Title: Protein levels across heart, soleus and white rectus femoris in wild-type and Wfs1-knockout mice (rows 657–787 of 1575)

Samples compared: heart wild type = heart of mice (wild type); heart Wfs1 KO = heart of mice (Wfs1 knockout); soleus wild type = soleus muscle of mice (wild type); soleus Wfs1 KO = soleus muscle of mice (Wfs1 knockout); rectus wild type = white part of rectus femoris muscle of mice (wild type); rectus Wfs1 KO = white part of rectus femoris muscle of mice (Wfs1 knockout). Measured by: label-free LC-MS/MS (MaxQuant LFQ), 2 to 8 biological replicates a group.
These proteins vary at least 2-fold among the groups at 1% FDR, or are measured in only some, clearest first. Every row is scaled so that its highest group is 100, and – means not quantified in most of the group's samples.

• Ccdc90b – Coiled-coil domain-containing protein 90B, mitochondrial [Q8C3X2] | heart wild type = 100, heart Wfs1 KO = 94, soleus wild type = 16, soleus Wfs1 KO = 11, rectus wild type = –, rectus Wfs1 KO = –
• Tpm3 – Tropomyosin alpha-3 chain [P21107] | heart wild type = 34, heart Wfs1 KO = 34, soleus wild type = 93, soleus Wfs1 KO = 100, rectus wild type = 19, rectus Wfs1 KO = 8
• Opa3 – Optic atrophy 3 protein homolog [Q505D7] | heart wild type = 100, heart Wfs1 KO = 85, soleus wild type = 45, soleus Wfs1 KO = 27, rectus wild type = 13, rectus Wfs1 KO = 28
• Tha1 – L-threonine aldolase [Q6XPS7] | heart wild type = 80, heart Wfs1 KO = 100, soleus wild type = 15, soleus Wfs1 KO = 36, rectus wild type = 11, rectus Wfs1 KO = 38
• Cab39 – Calcium-binding protein 39 [Q06138] | heart wild type = 25, heart Wfs1 KO = 31, soleus wild type = 88, soleus Wfs1 KO = 62, rectus wild type = 100, rectus Wfs1 KO = 63
• Dglucy – D-glutamate cyclase, mitochondrial [Q8BH86] | heart wild type = 100, heart Wfs1 KO = 87, soleus wild type = 48, soleus Wfs1 KO = 46, rectus wild type = 16, rectus Wfs1 KO = 24
• Prdx1 – Peroxiredoxin-1 [P35700] | heart wild type = 34, heart Wfs1 KO = 39, soleus wild type = 56, soleus Wfs1 KO = 53, rectus wild type = 100, rectus Wfs1 KO = 56
• Cma1 – Chymase [P21844] | heart wild type = 100, heart Wfs1 KO = 98, soleus wild type = 28, soleus Wfs1 KO = –, rectus wild type = –, rectus Wfs1 KO = 17
• Apoo – MICOS complex subunit Mic26 [Q9DCZ4] | heart wild type = 100, heart Wfs1 KO = 98, soleus wild type = 26, soleus Wfs1 KO = 22, rectus wild type = 20, rectus Wfs1 KO = 22
• Csrp1 – Cysteine and glycine-rich protein 1 [P97315] | heart wild type = 84, heart Wfs1 KO = 100, soleus wild type = 27, soleus Wfs1 KO = 24, rectus wild type = 14, rectus Wfs1 KO = 39
• Rtn4ip1 – NAD(P)H oxidoreductase RTN4IP1, mitochondrial [Q924D0] | heart wild type = 100, heart Wfs1 KO = 90, soleus wild type = 43, soleus Wfs1 KO = 31, rectus wild type = 15, rectus Wfs1 KO = 30
• Mat2a – S-adenosylmethionine synthase isoform type-2 [Q3THS6] | heart wild type = 29, heart Wfs1 KO = 28, soleus wild type = 46, soleus Wfs1 KO = 58, rectus wild type = 100, rectus Wfs1 KO = 74
• Serbp1 – SERPINE1 mRNA-binding protein 1 [Q9CY58] | heart wild type = 100, heart Wfs1 KO = 91, soleus wild type = 11, soleus Wfs1 KO = 34, rectus wild type = 37, rectus Wfs1 KO = 32
• Sdr39u1 – Epimerase family protein SDR39U1 [Q5M8N4] | heart wild type = 100, heart Wfs1 KO = 93, soleus wild type = 58, soleus Wfs1 KO = 44, rectus wild type = 25, rectus Wfs1 KO = 34
• Rad23b – UV excision repair protein RAD23 homolog B [P54728] | heart wild type = 34, heart Wfs1 KO = 29, soleus wild type = 81, soleus Wfs1 KO = 89, rectus wild type = 100, rectus Wfs1 KO = 64
• Cd151 – CD151 antigen [O35566] | heart wild type = 81, heart Wfs1 KO = 100, soleus wild type = 18, soleus Wfs1 KO = 20, rectus wild type = 20, rectus Wfs1 KO = 17
• Pc – Pyruvate carboxylase, mitochondrial [Q05920] | heart wild type = 12, heart Wfs1 KO = 13, soleus wild type = 20, soleus Wfs1 KO = 26, rectus wild type = 32, rectus Wfs1 KO = 100
• Gstm5 – Glutathione S-transferase Mu 5 [P48774] | heart wild type = 28, heart Wfs1 KO = 30, soleus wild type = 100, soleus Wfs1 KO = 96, rectus wild type = 92, rectus Wfs1 KO = 60
• Tomm70 – Mitochondrial import receptor subunit TOM70 [Q9CZW5] | heart wild type = 100, heart Wfs1 KO = 99, soleus wild type = 33, soleus Wfs1 KO = 21, rectus wild type = 11, rectus Wfs1 KO = 32
• Oplah – 5-oxoprolinase [Q8K010] | heart wild type = 30, heart Wfs1 KO = 29, soleus wild type = 83, soleus Wfs1 KO = 56, rectus wild type = 100, rectus Wfs1 KO = 69
• Acsm5 – Acyl-coenzyme A synthetase ACSM5, mitochondrial [Q8BGA8] | heart wild type = 56, heart Wfs1 KO = 100, soleus wild type = 10, soleus Wfs1 KO = 6, rectus wild type = 6, rectus Wfs1 KO = 11
• Mrpl37 – Large ribosomal subunit protein mL37 [Q921S7] | heart wild type = 88, heart Wfs1 KO = 100, soleus wild type = 62, soleus Wfs1 KO = 33, rectus wild type = 13, rectus Wfs1 KO = 30
• Osbpl1a – Oxysterol-binding protein-related protein 1 [Q91XL9] | heart wild type = 18, heart Wfs1 KO = 24, soleus wild type = 65, soleus Wfs1 KO = 100, rectus wild type = 17, rectus Wfs1 KO = 36
• Sugt1 – Protein SGT1 homolog [Q9CX34] | heart wild type = 20, heart Wfs1 KO = 19, soleus wild type = 63, soleus Wfs1 KO = 24, rectus wild type = 100, rectus Wfs1 KO = 47
• Col6a3 – Collagen, type VI, alpha 3 [J3QQ16] | heart wild type = 100, heart Wfs1 KO = 81, soleus wild type = 22, soleus Wfs1 KO = 22, rectus wild type = 17, rectus Wfs1 KO = 22
• Ezr – Ezrin [P26040] | heart wild type = 100, heart Wfs1 KO = 85, soleus wild type = –, soleus Wfs1 KO = 14, rectus wild type = –, rectus Wfs1 KO = 13
• Mtatp8 – ATP synthase F(0) complex subunit 8 [P03930] | heart wild type = 100, heart Wfs1 KO = 84, soleus wild type = 39, soleus Wfs1 KO = 41, rectus wild type = 12, rectus Wfs1 KO = 25
• Atp2a3 – Sarcoplasmic/endoplasmic reticulum calcium ATPase 3 [Q64518] | heart wild type = –, heart Wfs1 KO = –, soleus wild type = 14, soleus Wfs1 KO = 10, rectus wild type = 100, rectus Wfs1 KO = 50
• Fn1 – Fibronectin [P11276] | heart wild type = 79, heart Wfs1 KO = 100, soleus wild type = –, soleus Wfs1 KO = 6, rectus wild type = –, rectus Wfs1 KO = –
• Rack1 – Small ribosomal subunit protein RACK1 [P68040] | heart wild type = 83, heart Wfs1 KO = 100, soleus wild type = 19, soleus Wfs1 KO = 27, rectus wild type = 33, rectus Wfs1 KO = 18
• Cryz – Quinone oxidoreductase [P47199] | heart wild type = 33, heart Wfs1 KO = 29, soleus wild type = 95, soleus Wfs1 KO = 100, rectus wild type = 87, rectus Wfs1 KO = 66
• Khk – Ketohexokinase [P97328] | heart wild type = 12, heart Wfs1 KO = 12, soleus wild type = 31, soleus Wfs1 KO = 30, rectus wild type = 100, rectus Wfs1 KO = 27
• Lmo7 – LIM domain only 7 [E9PYI7] | heart wild type = 52, heart Wfs1 KO = 100, soleus wild type = –, soleus Wfs1 KO = –, rectus wild type = –, rectus Wfs1 KO = 9
• Atp5pb – ATP synthase peripheral stalk subunit b, mitochondrial [Q9CQQ7] | heart wild type = 100, heart Wfs1 KO = 94, soleus wild type = 42, soleus Wfs1 KO = 31, rectus wild type = 19, rectus Wfs1 KO = 32
• Rps5 – Small ribosomal subunit protein uS7 [P97461] | heart wild type = 84, heart Wfs1 KO = 100, soleus wild type = 32, soleus Wfs1 KO = 19, rectus wild type = 24, rectus Wfs1 KO = 10
• Inpp5a – Inositol polyphosphate-5-phosphatase A [Q7TNC9] | heart wild type = 46, heart Wfs1 KO = 100, soleus wild type = 20, soleus Wfs1 KO = 24, rectus wild type = 17, rectus Wfs1 KO = 20
• Nucb2 – Nucleobindin-2 [P81117] | heart wild type = –, heart Wfs1 KO = –, soleus wild type = 5, soleus Wfs1 KO = 91, rectus wild type = 10, rectus Wfs1 KO = 100
• Tars3 – Threonine--tRNA ligase 2, cytoplasmic [Q8BLY2] | heart wild type = 17, heart Wfs1 KO = 18, soleus wild type = 42, soleus Wfs1 KO = 10, rectus wild type = 100, rectus Wfs1 KO = 14
• Fkbp1a – Peptidyl-prolyl cis-trans isomerase FKBP1A [P26883] | heart wild type = 25, heart Wfs1 KO = 26, soleus wild type = 28, soleus Wfs1 KO = 34, rectus wild type = 100, rectus Wfs1 KO = 39
• Dnm2 – Dynamin-2 [P39054] | heart wild type = 95, heart Wfs1 KO = 100, soleus wild type = 24, soleus Wfs1 KO = 16, rectus wild type = 24, rectus Wfs1 KO = 45
• Ywhag – 14-3-3 protein gamma [P61982] | heart wild type = 35, heart Wfs1 KO = 31, soleus wild type = 44, soleus Wfs1 KO = 56, rectus wild type = 100, rectus Wfs1 KO = 66
• Cul5 – Cullin-5 [Q9D5V5] | heart wild type = 27, heart Wfs1 KO = 31, soleus wild type = 50, soleus Wfs1 KO = 39, rectus wild type = 100, rectus Wfs1 KO = 53
• Rpsa – Small ribosomal subunit protein uS2 [P14206] | heart wild type = 90, heart Wfs1 KO = 100, soleus wild type = 27, soleus Wfs1 KO = 34, rectus wild type = 41, rectus Wfs1 KO = 23
• Uchl1 – Ubiquitin carboxyl-terminal hydrolase isozyme L1 [Q9R0P9] | heart wild type = 19, heart Wfs1 KO = 23, soleus wild type = 79, soleus Wfs1 KO = 100, rectus wild type = 17, rectus Wfs1 KO = 31
• Tmem14c – Transmembrane protein 14C [Q9CQN6] | heart wild type = 100, heart Wfs1 KO = 72, soleus wild type = 7, soleus Wfs1 KO = 13, rectus wild type = –, rectus Wfs1 KO = –
• Mrps23 – Small ribosomal subunit protein mS23 [Q8VE22] | heart wild type = 94, heart Wfs1 KO = 100, soleus wild type = 27, soleus Wfs1 KO = 11, rectus wild type = 22, rectus Wfs1 KO = 13
• Sfpq – Splicing factor, proline- and glutamine-rich [Q8VIJ6] | heart wild type = 100, heart Wfs1 KO = 98, soleus wild type = –, soleus Wfs1 KO = 13, rectus wild type = 14, rectus Wfs1 KO = 18
• Lars1 – Leucine--tRNA ligase, cytoplasmic [Q8BMJ2] | heart wild type = 24, heart Wfs1 KO = 24, soleus wild type = 50, soleus Wfs1 KO = 100, rectus wild type = 58, rectus Wfs1 KO = 60
• Hhatl – Protein-cysteine N-palmitoyltransferase HHAT-like protein [Q9D1G3] | heart wild type = 70, heart Wfs1 KO = 74, soleus wild type = 25, soleus Wfs1 KO = 11, rectus wild type = 100, rectus Wfs1 KO = 36
• Ptgr3 – Prostaglandin reductase-3 [Q8BGC4] | heart wild type = 100, heart Wfs1 KO = 95, soleus wild type = 33, soleus Wfs1 KO = 28, rectus wild type = 24, rectus Wfs1 KO = 34
• Prxl2b – Prostamide/prostaglandin F synthase [Q9DB60] | heart wild type = 35, heart Wfs1 KO = 28, soleus wild type = 12, soleus Wfs1 KO = 14, rectus wild type = 100, rectus Wfs1 KO = 59
• Rnpep – Aminopeptidase B [Q8VCT3] | heart wild type = 23, heart Wfs1 KO = 23, soleus wild type = 42, soleus Wfs1 KO = 44, rectus wild type = 100, rectus Wfs1 KO = 59
• Adh5 – Alcohol dehydrogenase class-3 [P28474] | heart wild type = 29, heart Wfs1 KO = 32, soleus wild type = 58, soleus Wfs1 KO = 59, rectus wild type = 100, rectus Wfs1 KO = 63
• Calm1 – Calmodulin [Q3UKW2] | heart wild type = 25, heart Wfs1 KO = 26, soleus wild type = 21, soleus Wfs1 KO = 19, rectus wild type = 100, rectus Wfs1 KO = 47
• Rps3 – Small ribosomal subunit protein uS3 [P62908] | heart wild type = 90, heart Wfs1 KO = 100, soleus wild type = 26, soleus Wfs1 KO = 22, rectus wild type = 35, rectus Wfs1 KO = 23
• Esd – S-formylglutathione hydrolase [Q9R0P3] | heart wild type = 31, heart Wfs1 KO = 33, soleus wild type = 63, soleus Wfs1 KO = 100, rectus wild type = 65, rectus Wfs1 KO = 76
• Szrd1 – SUZ RNA-binding domain-containing [Q6NXN1] | heart wild type = –, heart Wfs1 KO = 18, soleus wild type = 58, soleus Wfs1 KO = 77, rectus wild type = 100, rectus Wfs1 KO = 55
• Acsl1 – Long-chain-fatty-acid--CoA ligase 1 [P41216] | heart wild type = 98, heart Wfs1 KO = 100, soleus wild type = 64, soleus Wfs1 KO = 43, rectus wild type = 22, rectus Wfs1 KO = 64
• Acy1 – Aminoacylase-1 [Q99JW2] | heart wild type = 16, heart Wfs1 KO = 18, soleus wild type = 100, soleus Wfs1 KO = 74, rectus wild type = 50, rectus Wfs1 KO = 43
• Dhrs7c – Dehydrogenase/reductase SDR family member 7C [Q8CHS7] | heart wild type = 31, heart Wfs1 KO = 39, soleus wild type = 34, soleus Wfs1 KO = 22, rectus wild type = 100, rectus Wfs1 KO = 82
• Timm44 – Mitochondrial import inner membrane translocase subunit TIM44 [O35857] | heart wild type = 100, heart Wfs1 KO = 89, soleus wild type = 55, soleus Wfs1 KO = 14, rectus wild type = 29, rectus Wfs1 KO = 31
• Spag9 – C-Jun-amino-terminal kinase-interacting protein 4 [Q58A65] | heart wild type = 34, heart Wfs1 KO = 22, soleus wild type = 100, soleus Wfs1 KO = 81, rectus wild type = 77, rectus Wfs1 KO = 51
• Atp5mj – ATP synthase F(0) complex subunit j, mitochondrial [P56379] | heart wild type = 56, heart Wfs1 KO = 41, soleus wild type = 73, soleus Wfs1 KO = 49, rectus wild type = 22, rectus Wfs1 KO = 100
• Plin4 – Perilipin-4 [O88492] | heart wild type = 37, heart Wfs1 KO = 38, soleus wild type = 90, soleus Wfs1 KO = 100, rectus wild type = 95, rectus Wfs1 KO = 92
• Serpina1d – Alpha-1-antitrypsin 1-4 [Q00897] | heart wild type = 62, heart Wfs1 KO = 35, soleus wild type = 75, soleus Wfs1 KO = 19, rectus wild type = 100, rectus Wfs1 KO = 32
• Timm13 – Mitochondrial import inner membrane translocase subunit Tim13 [P62075] | heart wild type = 100, heart Wfs1 KO = 87, soleus wild type = 29, soleus Wfs1 KO = 30, rectus wild type = 9, rectus Wfs1 KO = 23
• Ndufaf1 – Complex I intermediate-associated protein 30, mitochondrial [Q9CWX2] | heart wild type = 100, heart Wfs1 KO = 89, soleus wild type = 11, soleus Wfs1 KO = –, rectus wild type = –, rectus Wfs1 KO = –
• Mug1 – Murinoglobulin-1 [P28665] | heart wild type = 100, heart Wfs1 KO = 36, soleus wild type = 89, soleus Wfs1 KO = 28, rectus wild type = 84, rectus Wfs1 KO = 33
• Atp5mf – ATP synthase F(0) complex subunit f, mitochondrial [P56135] | heart wild type = 100, heart Wfs1 KO = 98, soleus wild type = 52, soleus Wfs1 KO = 39, rectus wild type = 21, rectus Wfs1 KO = 42
• Tsnax – Translin-associated protein X [Q9QZE7] | heart wild type = 16, heart Wfs1 KO = 10, soleus wild type = 59, soleus Wfs1 KO = 100, rectus wild type = 28, rectus Wfs1 KO = 53
• Nsfl1c – NSFL1 cofactor p47 [Q9CZ44] | heart wild type = 38, heart Wfs1 KO = 36, soleus wild type = 61, soleus Wfs1 KO = 54, rectus wild type = 100, rectus Wfs1 KO = 51
• Col4a1 – Collagen alpha-1(IV) chain [P02463] | heart wild type = 100, heart Wfs1 KO = 82, soleus wild type = 9, soleus Wfs1 KO = 28, rectus wild type = 6, rectus Wfs1 KO = 24
• Prelp – Prolargin [Q9JK53] | heart wild type = 16, heart Wfs1 KO = 16, soleus wild type = 100, soleus Wfs1 KO = 89, rectus wild type = 79, rectus Wfs1 KO = 51
• Q91V76 – Ester hydrolase C11orf54 homolog | heart wild type = 13, heart Wfs1 KO = 16, soleus wild type = 71, soleus Wfs1 KO = 55, rectus wild type = 45, rectus Wfs1 KO = 100
• Sync – Syncoilin [Q9EPM5] | heart wild type = 12, heart Wfs1 KO = 12, soleus wild type = 80, soleus Wfs1 KO = 100, rectus wild type = 38, rectus Wfs1 KO = 47
• Bola3 – BolA-like protein 3 [Q8CEI1] | heart wild type = 100, heart Wfs1 KO = 86, soleus wild type = 99, soleus Wfs1 KO = 43, rectus wild type = 19, rectus Wfs1 KO = 39
• Itga7 – Integrin alpha-7 [Q61738] | heart wild type = 78, heart Wfs1 KO = 100, soleus wild type = 44, soleus Wfs1 KO = 51, rectus wild type = 8, rectus Wfs1 KO = 13
• Acaca – Acetyl-CoA carboxylase 1 [Q5SWU9] | heart wild type = 6, heart Wfs1 KO = 7, soleus wild type = 8, soleus Wfs1 KO = 5, rectus wild type = 17, rectus Wfs1 KO = 100
• Sirt5 – NAD-dependent protein deacylase sirtuin-5, mitochondrial [Q8K2C6] | heart wild type = 100, heart Wfs1 KO = 93, soleus wild type = 46, soleus Wfs1 KO = 44, rectus wild type = 24, rectus Wfs1 KO = 35
• Tor1b – Torsin-1B [Q9ER41] | heart wild type = 13, heart Wfs1 KO = 18, soleus wild type = 24, soleus Wfs1 KO = 79, rectus wild type = 98, rectus Wfs1 KO = 100
• Des – Desmin [P31001] | heart wild type = 85, heart Wfs1 KO = 100, soleus wild type = 15, soleus Wfs1 KO = 36, rectus wild type = 26, rectus Wfs1 KO = 34
• Cmbl – Carboxymethylenebutenolidase homolog [Q8R1G2] | heart wild type = 19, heart Wfs1 KO = 18, soleus wild type = 24, soleus Wfs1 KO = 21, rectus wild type = 100, rectus Wfs1 KO = 37
• Itih3 – Inter-alpha-trypsin inhibitor heavy chain H3 [Q61704] | heart wild type = 29, heart Wfs1 KO = 9, soleus wild type = 62, soleus Wfs1 KO = 58, rectus wild type = 100, rectus Wfs1 KO = 58
• Cops4 – COP9 signalosome complex subunit 4 [O88544] | heart wild type = 36, heart Wfs1 KO = 40, soleus wild type = 69, soleus Wfs1 KO = 81, rectus wild type = 100, rectus Wfs1 KO = 82
• Cpne3 – Copine-3 [Q8BT60] | heart wild type = 28, heart Wfs1 KO = 40, soleus wild type = 64, soleus Wfs1 KO = 13, rectus wild type = 100, rectus Wfs1 KO = 12
• Eif4b – Eukaryotic translation initiation factor 4B [Q8BGD9] | heart wild type = 30, heart Wfs1 KO = 31, soleus wild type = 68, soleus Wfs1 KO = 73, rectus wild type = 100, rectus Wfs1 KO = 66
• Hspb1 – Heat shock protein beta-1 [P14602] | heart wild type = 25, heart Wfs1 KO = 26, soleus wild type = 98, soleus Wfs1 KO = 100, rectus wild type = 18, rectus Wfs1 KO = 32
• Hint2 – Adenosine 5'-monophosphoramidase HINT2 [Q9D0S9] | heart wild type = 100, heart Wfs1 KO = 86, soleus wild type = 53, soleus Wfs1 KO = 54, rectus wild type = 24, rectus Wfs1 KO = 35
• Rps19 – Small ribosomal subunit protein eS19 [Q9CZX8] | heart wild type = 95, heart Wfs1 KO = 100, soleus wild type = 25, soleus Wfs1 KO = 27, rectus wild type = 43, rectus Wfs1 KO = 24
• Cops3 – COP9 signalosome complex subunit 3 [O88543] | heart wild type = 34, heart Wfs1 KO = 33, soleus wild type = 69, soleus Wfs1 KO = 64, rectus wild type = 100, rectus Wfs1 KO = 70
• Prkcsh – Glucosidase 2 subunit beta [O08795] | heart wild type = 33, heart Wfs1 KO = 22, soleus wild type = 45, soleus Wfs1 KO = 50, rectus wild type = 89, rectus Wfs1 KO = 100
• Pef1 – Peflin [Q8BFY6] | heart wild type = 43, heart Wfs1 KO = 49, soleus wild type = 100, soleus Wfs1 KO = 36, rectus wild type = 95, rectus Wfs1 KO = 19
• Anxa7 – Annexin A7 [Q07076] | heart wild type = 36, heart Wfs1 KO = 28, soleus wild type = 72, soleus Wfs1 KO = 23, rectus wild type = 100, rectus Wfs1 KO = 18
• Mat2b – Methionine adenosyltransferase 2 subunit beta [Q99LB6] | heart wild type = 31, heart Wfs1 KO = 31, soleus wild type = 53, soleus Wfs1 KO = 68, rectus wild type = 100, rectus Wfs1 KO = 73
• Crot – Peroxisomal carnitine O-octanoyltransferase [Q9DC50] | heart wild type = –, heart Wfs1 KO = –, soleus wild type = 7, soleus Wfs1 KO = 15, rectus wild type = 100, rectus Wfs1 KO = 32
• Gatd3 – Glutamine amidotransferase-like class 1 domain-containing protein 3, mitochondrial [Q9D172] | heart wild type = 100, heart Wfs1 KO = 88, soleus wild type = 62, soleus Wfs1 KO = 51, rectus wild type = 25, rectus Wfs1 KO = 42
• Rfk – Riboflavin kinase [Q8CFV9] | heart wild type = 23, heart Wfs1 KO = 19, soleus wild type = 64, soleus Wfs1 KO = 68, rectus wild type = 100, rectus Wfs1 KO = 63
• Fmod – Fibromodulin [P50608] | heart wild type = –, heart Wfs1 KO = –, soleus wild type = 92, soleus Wfs1 KO = 100, rectus wild type = 8, rectus Wfs1 KO = 28
• Sypl1 – Synaptophysin-like protein 1 [O09117] | heart wild type = 25, heart Wfs1 KO = 20, soleus wild type = 83, soleus Wfs1 KO = 38, rectus wild type = 100, rectus Wfs1 KO = 39
• Gstp1 – Glutathione S-transferase P 1 [P19157] | heart wild type = 30, heart Wfs1 KO = 29, soleus wild type = 68, soleus Wfs1 KO = 84, rectus wild type = 100, rectus Wfs1 KO = 81
• Nrbp1 – Nuclear receptor-binding protein [Q99J45] | heart wild type = 28, heart Wfs1 KO = 28, soleus wild type = 100, soleus Wfs1 KO = 69, rectus wild type = 85, rectus Wfs1 KO = 48
• Stat5b – Signal transducer and activator of transcription 5B [P42232] | heart wild type = 29, heart Wfs1 KO = 23, soleus wild type = 56, soleus Wfs1 KO = 28, rectus wild type = 100, rectus Wfs1 KO = 44
• Tmem70 – Transmembrane protein 70, mitochondrial [Q921N7] | heart wild type = 100, heart Wfs1 KO = 60, soleus wild type = 25, soleus Wfs1 KO = 13, rectus wild type = –, rectus Wfs1 KO = –
• Uap1l1 – UDP-N-acetylhexosamine pyrophosphorylase-like protein 1 [Q3TW96] | heart wild type = 12, heart Wfs1 KO = 15, soleus wild type = 29, soleus Wfs1 KO = 100, rectus wild type = 22, rectus Wfs1 KO = 46
• Rps21 – Small ribosomal subunit protein eS21 [Q9CQR2] | heart wild type = 86, heart Wfs1 KO = 100, soleus wild type = 25, soleus Wfs1 KO = 33, rectus wild type = 40, rectus Wfs1 KO = 29
• Stoml2 – Stomatin-like protein 2, mitochondrial [Q99JB2] | heart wild type = 79, heart Wfs1 KO = 100, soleus wild type = 77, soleus Wfs1 KO = 39, rectus wild type = 11, rectus Wfs1 KO = 31
• Pygl – Glycogen phosphorylase, liver form [Q9ET01] | heart wild type = 69, heart Wfs1 KO = 77, soleus wild type = 5, soleus Wfs1 KO = 6, rectus wild type = 15, rectus Wfs1 KO = 100
• Unc45b – Protein unc-45 homolog B [Q8CGY6] | heart wild type = 33, heart Wfs1 KO = 29, soleus wild type = 61, soleus Wfs1 KO = 33, rectus wild type = 100, rectus Wfs1 KO = 47
• Nup85 – Nuclear pore complex protein Nup85 [Q8R480] | heart wild type = –, heart Wfs1 KO = 7, soleus wild type = –, soleus Wfs1 KO = –, rectus wild type = 100, rectus Wfs1 KO = –
• Mapk14 – Mitogen-activated protein kinase 14 [P47811] | heart wild type = 31, heart Wfs1 KO = 32, soleus wild type = 79, soleus Wfs1 KO = 77, rectus wild type = 100, rectus Wfs1 KO = 69
• Lims1 – LIM and senescent cell antigen-like-containing domain protein 1 [Q99JW4] | heart wild type = 100, heart Wfs1 KO = 85, soleus wild type = 31, soleus Wfs1 KO = 38, rectus wild type = 15, rectus Wfs1 KO = 45
• Ttll12 – Tubulin--tyrosine ligase-like protein 12 [Q3UDE2] | heart wild type = 31, heart Wfs1 KO = 21, soleus wild type = 49, soleus Wfs1 KO = 75, rectus wild type = 100, rectus Wfs1 KO = 81
• Cops2 – COP9 signalosome complex subunit 2 [P61202] | heart wild type = 35, heart Wfs1 KO = 35, soleus wild type = 65, soleus Wfs1 KO = 70, rectus wild type = 100, rectus Wfs1 KO = 75
• Clec3b – Tetranectin [P43025] | heart wild type = 19, heart Wfs1 KO = –, soleus wild type = 100, soleus Wfs1 KO = 92, rectus wild type = 90, rectus Wfs1 KO = 76
• Atic – Bifunctional purine biosynthesis protein ATIC [Q9CWJ9] | heart wild type = 34, heart Wfs1 KO = 36, soleus wild type = 53, soleus Wfs1 KO = 87, rectus wild type = 100, rectus Wfs1 KO = 73
• Slc25a12 – Electrogenic aspartate/glutamate antiporter SLC25A12, mitochondrial [Q8BH59] | heart wild type = 100, heart Wfs1 KO = 95, soleus wild type = 68, soleus Wfs1 KO = 26, rectus wild type = 27, rectus Wfs1 KO = 32
• Acox3 – Peroxisomal acyl-coenzyme A oxidase 3 [Q9EPL9] | heart wild type = 23, heart Wfs1 KO = 23, soleus wild type = 41, soleus Wfs1 KO = 100, rectus wild type = 19, rectus Wfs1 KO = 89
• Mrpl46 – Large ribosomal subunit protein mL46 [Q9EQI8] | heart wild type = 100, heart Wfs1 KO = 95, soleus wild type = 49, soleus Wfs1 KO = 75, rectus wild type = 16, rectus Wfs1 KO = 24
• Adck1 – AarF domain-containing protein kinase 1 [Q9D0L4] | heart wild type = 92, heart Wfs1 KO = 100, soleus wild type = 27, soleus Wfs1 KO = 6, rectus wild type = 18, rectus Wfs1 KO = 14
• Dusp29 – Dual specificity phosphatase 29 [Q8BK84] | heart wild type = –, heart Wfs1 KO = –, soleus wild type = 55, soleus Wfs1 KO = 14, rectus wild type = 100, rectus Wfs1 KO = 21
• Pebp1 – Phosphatidylethanolamine-binding protein 1 [P70296] | heart wild type = 24, heart Wfs1 KO = 29, soleus wild type = 55, soleus Wfs1 KO = 60, rectus wild type = 100, rectus Wfs1 KO = 51
• Serpina3k – Serine protease inhibitor A3K [P07759] | heart wild type = 57, heart Wfs1 KO = 32, soleus wild type = 95, soleus Wfs1 KO = 32, rectus wild type = 100, rectus Wfs1 KO = 36
• Stk38 – Serine/threonine-protein kinase 38 [Q91VJ4] | heart wild type = 15, heart Wfs1 KO = 18, soleus wild type = 44, soleus Wfs1 KO = 35, rectus wild type = 100, rectus Wfs1 KO = 50
• Gcat – 2-amino-3-ketobutyrate coenzyme A ligase, mitochondrial [O88986] | heart wild type = 54, heart Wfs1 KO = 66, soleus wild type = 57, soleus Wfs1 KO = 100, rectus wild type = 16, rectus Wfs1 KO = 40
• Wars1 – Tryptophan--tRNA ligase, cytoplasmic [P32921] | heart wild type = 33, heart Wfs1 KO = 36, soleus wild type = 79, soleus Wfs1 KO = 100, rectus wild type = 84, rectus Wfs1 KO = 77
• Rida – 2-iminobutanoate/2-iminopropanoate deaminase [P52760] | heart wild type = –, heart Wfs1 KO = –, soleus wild type = 16, soleus Wfs1 KO = 28, rectus wild type = 100, rectus Wfs1 KO = 51
• Arpc1a – Actin-related protein 2/3 complex subunit 1A [Q9R0Q6] | heart wild type = 98, heart Wfs1 KO = 100, soleus wild type = 14, soleus Wfs1 KO = 58, rectus wild type = 23, rectus Wfs1 KO = 55
• Mtx1 – Metaxin-1 [P47802] | heart wild type = 96, heart Wfs1 KO = 100, soleus wild type = 49, soleus Wfs1 KO = 44, rectus wild type = 17, rectus Wfs1 KO = 37
• Hccs – Holocytochrome c-type synthase [P53702] | heart wild type = 100, heart Wfs1 KO = 93, soleus wild type = 48, soleus Wfs1 KO = 32, rectus wild type = 20, rectus Wfs1 KO = 22
• Prkacb – cAMP-dependent protein kinase catalytic subunit beta [P68181] | heart wild type = 28, heart Wfs1 KO = 23, soleus wild type = 48, soleus Wfs1 KO = 33, rectus wild type = 100, rectus Wfs1 KO = 45
• Mpst – 3-mercaptopyruvate sulfurtransferase [Q99J99] | heart wild type = 34, heart Wfs1 KO = 32, soleus wild type = 51, soleus Wfs1 KO = 49, rectus wild type = 100, rectus Wfs1 KO = 70